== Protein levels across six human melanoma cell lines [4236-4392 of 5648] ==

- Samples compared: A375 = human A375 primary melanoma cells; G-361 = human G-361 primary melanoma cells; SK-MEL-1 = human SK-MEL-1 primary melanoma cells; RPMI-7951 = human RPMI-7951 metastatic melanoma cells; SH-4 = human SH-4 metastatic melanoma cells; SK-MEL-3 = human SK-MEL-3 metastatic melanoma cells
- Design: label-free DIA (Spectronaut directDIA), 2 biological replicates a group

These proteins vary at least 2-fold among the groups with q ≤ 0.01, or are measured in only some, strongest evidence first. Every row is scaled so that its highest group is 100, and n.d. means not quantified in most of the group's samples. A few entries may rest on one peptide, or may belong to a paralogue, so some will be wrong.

gene	accession	description	A375	G-361	SK-MEL-1	RPMI-7951	SH-4	SK-MEL-3
POMP	Q9Y244	Proteasome maturation protein	48	82	100	57	99	42
ACOX1	Q15067	Peroxisomal acyl-coenzyme A oxidase 1	55	57	100	34	80	41
ATXN10	Q9UBB4	Ataxin-10	59	62	100	55	51	46
AP1S1	P61966	AP-1 complex subunit sigma-1A	92	100	90	97	44	61
CWF19L2	Q2TBE0	CWF19-like protein 2	87	47	57	100	29	81
PDE6D	O43924	Retinal rod rhodopsin-sensitive cGMP 3',5'-cyclic phosphodiesterase subunit delta	57	100	97	57	60	42
ACTB	P60709	Actin, cytoplasmic 1	53	48	45	100	36	65
DPM1	O60762	Dolichol-phosphate mannosyltransferase subunit 1	98	70	35	100	74	74
PPM1G	O15355	Protein phosphatase 1G	100	51	48	70	52	47
KNOP1	Q1ED39	Lysine-rich nucleolar protein 1	100	87	97	43	73	56
SAT2	Q96F10	Thialysine N-epsilon-acetyltransferase	75	21	100	57	52	96
CUEDC2	Q9H467	CUE domain-containing protein 2	100	49	75	75	91	36
PEX14	O75381	Peroxisomal membrane protein PEX14	85	100	83	62	68	43
U2SURP	O15042	U2 snRNP-associated SURP motif-containing protein	83	58	63	100	64	42
CDC37	Q16543	Hsp90 co-chaperone Cdc37	100	61	45	44	46	53
MKRN2	Q9H000	E3 ubiquitin-protein ligase makorin-2	78	67	47	100	52	42
SSBP3	Q9BWW4	Single-stranded DNA-binding protein 3	84	36	45	100	40	41
DYNC2I2	Q96EX3	Cytoplasmic dynein 2 intermediate chain 2	85	38	75	45	100	45
RIOK2	Q9BVS4	Serine/threonine-protein kinase RIO2	100	68	41	55	39	46
PHF1	O43189	PHD finger protein 1	36	55	81	78	100	86
MTM1	Q13496	Myotubularin	52	70	69	38	46	100
C9orf72	Q96LT7	Guanine nucleotide exchange factor C9orf72	100	46	60	34	51	32
PMS1	P54277	PMS1 protein homolog 1	45	50	61	100	79	34
ZC3H14	Q6PJT7	Zinc finger CCCH domain-containing protein 14	81	66	39	100	70	61
UQCC5	Q8WVI0	Ubiquinol-cytochrome c reductase complex assembly factor 5	40	100	65	32	91	84
PRPF4	O43172	U4/U6 small nuclear ribonucleoprotein Prp4	100	85	43	74	53	63
URI1	O94763	Unconventional prefoldin RPB5 interactor 1	88	100	48	55	53	50
RBMX	P38159	RNA-binding motif protein, X chromosome	100	71	63	81	49	42
ALDH3B1	P43353	Aldehyde dehydrogenase family 3 member B1	59	24	85	100	36	59
USP48	Q86UV5	Ubiquitin carboxyl-terminal hydrolase 48	45	89	100	61	91	68
KATNBL1	Q9H079	KATNB1-like protein 1	61	100	79	34	38	35
MGAT4B	Q9UQ53	Alpha-1,3-mannosyl-glycoprotein 4-beta-N-acetylglucosaminyltransferase B	29	40	40	51	96	100
MCRIP1	C9JLW8	Mapk-regulated corepressor-interacting protein 1	88	45	75	61	100	62
B3GALT6	Q96L58	Beta-1,3-galactosyltransferase 6	87	71	32	100	66	87
DDIT3	P35638	DNA damage-inducible transcript 3 protein	100	n.d.	36	96	n.d.	33
PUS3	Q9BZE2	tRNA pseudouridine(38/39) synthase	100	54	38	55	35	73
SF3A2	Q15428	Splicing factor 3A subunit 2	88	71	56	100	53	46
OSBPL2	Q9H1P3	Oxysterol-binding protein-related protein 2	95	43	89	100	27	54
ACTR3B	Q9P1U1	Actin-related protein 3B	42	80	58	100	83	61
SDHAF2	Q9NX18	Succinate dehydrogenase assembly factor 2, mitochondrial	24	50	100	32	51	44
PTMA	P06454	Prothymosin alpha	79	51	70	100	76	37
CSTF2	P33240	Cleavage stimulation factor subunit 2	100	78	58	88	48	46
ACTN2	P35609	Alpha-actinin-2	71	55	100	84	51	44
IRGQ	Q8WZA9	Immunity-related GTPase family Q protein	52	43	67	71	62	100
THOP1	P52888	Thimet oligopeptidase	54	100	44	54	76	49
LYSMD2	Q8IV50	LysM and putative peptidoglycan-binding domain-containing protein 2	42	72	100	49	50	56
YTHDC2	Q9H6S0	3'-5' RNA helicase YTHDC2	49	61	100	38	77	57
ACTR3	P61158	Actin-related protein 3	46	82	74	100	83	65
ACAP2	Q15057	Arf-GAP with coiled-coil, ANK repeat and PH domain-containing protein 2	44	100	62	91	96	63
TBCB	Q99426	Tubulin-folding cofactor B	70	55	95	100	86	43
HSDL2	Q6YN16	Hydroxysteroid dehydrogenase-like protein 2	72	100	46	47	42	43
DOCK1	Q14185	Dedicator of cytokinesis protein 1	100	57	49	49	77	28
OSBPL5	Q9H0X9	Oxysterol-binding protein-related protein 5	28	61	100	70	60	69
PIP4P1	Q86T03	Type 1 phosphatidylinositol 4,5-bisphosphate 4-phosphatase	37	32	100	36	67	97
DERA	Q9Y315	Deoxyribose-phosphate aldolase	100	77	51	49	76	47
CEP152	O94986	Centrosomal protein of 152 kDa	43	21	28	100	62	39
CFAP20	Q9Y6A4	Cilia- and flagella-associated protein 20	80	41	100	72	79	60
PARP4	Q9UKK3	Protein mono-ADP-ribosyltransferase PARP4	85	44	58	100	51	88
EXOSC1	Q9Y3B2	Exosome complex component CSL4	100	52	49	83	55	44
PGRMC2	O15173	Membrane-associated progesterone receptor component 2	24	51	64	79	100	66
WASHC3	Q9Y3C0	WASH complex subunit 3	86	94	44	93	85	100
TTI1	O43156	TELO2-interacting protein 1 homolog	100	45	70	47	62	71
HAX1	O00165	HCLS1-associated protein X-1	72	100	43	51	81	92
LYRM1	O43325	LYR motif-containing protein 1	28	72	37	47	100	65
NNT	Q13423	NAD(P) transhydrogenase, mitochondrial	32	47	74	31	100	29
KMT2A	Q03164	Histone-lysine N-methyltransferase 2A	76	33	58	100	61	54
TMEM63B	Q5T3F8	Mechanosensitive cation channel TMEM63B	35	55	71	41	100	58
GGCT	O75223	Gamma-glutamylcyclotransferase	94	100	49	44	44	61
BBS2	Q9BXC9	BBSome complex member BBS2	83	58	100	54	33	52
GPX7	Q96SL4	Glutathione peroxidase 7	28	32	24	52	25	100
EXOSC2	Q13868	Exosome complex component RRP4	100	61	46	80	56	55
SEPHS2	Q99611	Selenide, water dikinase 2	100	50	78	45	62	69
DDT	P30046	D-dopachrome decarboxylase	55	100	56	35	34	39
METTL17	Q9H7H0	Ribosome assembly protein METTL17, mitochondrial	81	41	34	43	100	82
MLEC	Q14165	Malectin	27	38	96	48	49	100
INPP1	P49441	Inositol polyphosphate 1-phosphatase	53	70	100	63	45	100
SSBP4	Q9BWG4	Single-stranded DNA-binding protein 4	100	36	42	25	42	62
TBC1D5	Q92609	TBC1 domain family member 5	100	75	76	85	42	55
PNISR	Q8TF01	Arginine/serine-rich protein PNISR	100	61	40	71	40	31
TSEN15	Q8WW01	tRNA-splicing endonuclease subunit Sen15	100	61	43	72	85	63
PCIF1	Q9H4Z3	mRNA (2'-O-methyladenosine-N(6)-)-methyltransferase	100	46	78	96	64	75
GPATCH2	Q9NW75	G patch domain-containing protein 2	100	34	50	44	79	74
TEPSIN	Q96N21	AP-4 complex accessory subunit Tepsin	58	100	44	36	36	65
GPR180	Q86V85	Integral membrane protein GPR180	40	47	31	49	42	100
MRM2	Q9UI43	rRNA methyltransferase 2, mitochondrial	59	65	54	37	45	100
MTMR14	Q8NCE2	Phosphatidylinositol-3,5-bisphosphate 3-phosphatase MTMR14	100	87	64	52	68	41
ARPC4	P59998	Actin-related protein 2/3 complex subunit 4	46	80	75	100	86	68
C1orf167	Q5SNV9	Uncharacterized protein C1orf167	100	55	62	91	74	47
PDRG1	Q9NUG6	p53 and DNA damage-regulated protein 1	78	100	43	55	36	45
RWDD2B	P57060	RWD domain-containing protein 2B	96	76	26	100	64	87
SLC24A5	Q71RS6	Sodium/potassium/calcium exchanger 5	n.d.	100	29	n.d.	67	47
MAPRE2	Q15555	Microtubule-associated protein RP/EB family member 2	46	100	86	81	62	87
TSR3	Q9UJK0	18S rRNA aminocarboxypropyltransferase	39	100	41	49	60	93
GMPPA	Q96IJ6	Mannose-1-phosphate guanylyltransferase regulatory subunit alpha	45	100	65	71	50	82
CDC42BPA	Q5VT25	Serine/threonine-protein kinase MRCK alpha	100	55	42	86	77	56
DIS3L	Q8TF46	DIS3-like exonuclease 1	100	40	34	48	43	29
EVA1A	Q9H8M9	Protein eva-1 homolog A	n.d.	39	69	44	100	41
CTDP1	Q9Y5B0	RNA polymerase II subunit A C-terminal domain phosphatase	46	100	42	43	46	43
CROT	Q9UKG9	Peroxisomal carnitine O-octanoyltransferase	31	100	53	32	40	37
NSMCE1	Q8WV22	Non-structural maintenance of chromosomes element 1 homolog	98	76	40	100	50	59
DNTTIP1	Q9H147	Deoxynucleotidyltransferase terminal-interacting protein 1	88	43	44	100	51	72
GMPPB	Q9Y5P6	Mannose-1-phosphate guanylyltransferase catalytic subunit beta	71	100	77	78	45	99
NADK2	Q4G0N4	NAD kinase 2, mitochondrial	80	47	98	100	62	87
CPNE1	Q99829	Copine-1	53	77	47	100	75	70
USF2	Q15853	Upstream stimulatory factor 2	71	84	100	92	41	33
TLN1	Q9Y490	Talin-1	92	52	51	100	63	43
BRD8	Q9H0E9	Bromodomain-containing protein 8	69	42	100	59	43	57
GSDMD	P57764	Gasdermin-D	100	45	57	35	96	32
H2AZ1/H2AZ2	P0C0S5	Histone H2A.Z	68	64	72	96	100	36
WDFY3	Q8IZQ1	WD repeat and FYVE domain-containing protein 3	59	50	100	68	79	36
Q6ZSR9	Q6ZSR9	Uncharacterized protein FLJ45252	57	84	81	65	100	41
SEMA6A	Q9H2E6	Semaphorin-6A	n.d.	45	n.d.	33	34	100
IAH1	Q2TAA2	Isoamyl acetate-hydrolyzing esterase 1 homolog	68	92	52	86	43	100
INPP5A	Q14642	Inositol polyphosphate-5-phosphatase A	31	66	58	59	100	38
MYO18A	Q92614	Unconventional myosin-XVIIIa	63	72	100	48	46	65
PARL	Q9H300	Presenilin-associated rhomboid-like protein, mitochondrial	29	100	50	41	76	48
LMBRD2	Q68DH5	G-protein coupled receptor-associated protein LMBRD2	55	32	100	44	46	88
GMPS	P49915	GMP synthase [glutamine-hydrolyzing]	89	72	75	100	86	47
CISD1	Q9NZ45	CDGSH iron-sulfur domain-containing protein 1	45	40	100	60	26	41
KHNYN	O15037	Protein KHNYN	34	40	36	93	98	100
ATP5MG	O75964	ATP synthase F(0) complex subunit g, mitochondrial	58	45	100	65	59	45
BCKDHA	P12694	2-oxoisovalerate dehydrogenase subunit alpha, mitochondrial	71	75	52	100	43	89
PDF	Q9HBH1	Peptide deformylase, mitochondrial	100	44	89	50	55	74
ATP5PO	P48047	ATP synthase peripheral stalk subunit OSCP, mitochondrial	59	48	100	62	58	46
ACTL6A	O96019	Actin-like protein 6A	96	62	84	100	63	49
PACC1	Q9H813	Proton-activated chloride channel	86	21	48	44	94	100
SGSH	P51688	N-sulphoglucosamine sulphohydrolase	33	54	33	67	54	100
POLR3A	O14802	DNA-directed RNA polymerase III subunit RPC1	100	54	37	45	38	44
DSN1	Q9H410	Kinetochore-associated protein DSN1 homolog	100	36	73	87	78	79
ZBTB1	Q9Y2K1	Zinc finger and BTB domain-containing protein 1	37	61	36	100	62	87
SELENOI	Q9C0D9	Ethanolaminephosphotransferase 1	39	29	34	49	100	89
HMGB2	P26583	High mobility group protein B2	78	33	71	100	74	39
DPCD	Q9BVM2	Protein DPCD	100	38	33	49	46	42
CPSF1	Q10570	Cleavage and polyadenylation specificity factor subunit 1	76	74	45	100	65	54
CLCC1	Q96S66	Chloride channel CLIC-like protein 1	30	37	40	81	77	100
COL19A1	Q14993	Collagen alpha-1(XIX) chain	100	39	38	92	28	32
AHCYL1	O43865	S-adenosylhomocysteine hydrolase-like protein 1	60	89	57	51	47	100
USO1	O60763	General vesicular transport factor p115	41	100	53	57	41	43
NOC2L	Q9Y3T9	Nucleolar complex protein 2 homolog	100	70	47	54	51	54
AP1G1	O43747	AP-1 complex subunit gamma-1	70	72	100	75	66	44
PUF60	Q9UHX1	Poly(U)-binding-splicing factor PUF60	95	61	67	100	100	50
DHX40	Q8IX18	Probable ATP-dependent RNA helicase DHX40	50	83	56	46	40	100
IPO5	O00410	Importin-5	52	100	45	43	46	48
DHRSX	Q8N5I4	Polyprenol dehydrogenase	41	40	99	46	100	70
DEK	P35659	Protein DEK	71	48	67	100	81	41
HDAC3	O15379	Histone deacetylase 3	100	42	61	98	58	46
YIPF1	Q9Y548	Protein YIPF1	38	89	97	49	46	100
PUS7	Q96PZ0	Pseudouridylate synthase 7 homolog	100	73	45	55	78	78
UBE3B	Q7Z3V4	Ubiquitin-protein ligase E3B	100	67	32	66	56	41
TMEM167B	Q9NRX6	Protein kish-B	77	93	59	100	30	93
FUBP1	Q96AE4	Far upstream element-binding protein 1	86	43	48	100	62	48
CHCHD4	Q8N4Q1	Mitochondrial intermembrane space import and assembly protein 40	69	100	52	37	58	94
PPP1R7	Q15435	Protein phosphatase 1 regulatory subunit 7	69	81	100	93	94	49
TCP1	P17987	T-complex protein 1 subunit alpha	100	60	72	69	41	61
TCOF1	Q13428	Treacle protein	100	53	52	55	55	49
TRIP13	Q15645	Pachytene checkpoint protein 2 homolog	76	67	100	74	58	39
VPS4A	Q9UN37	Vacuolar protein sorting-associated protein 4A	72	53	100	47	71	53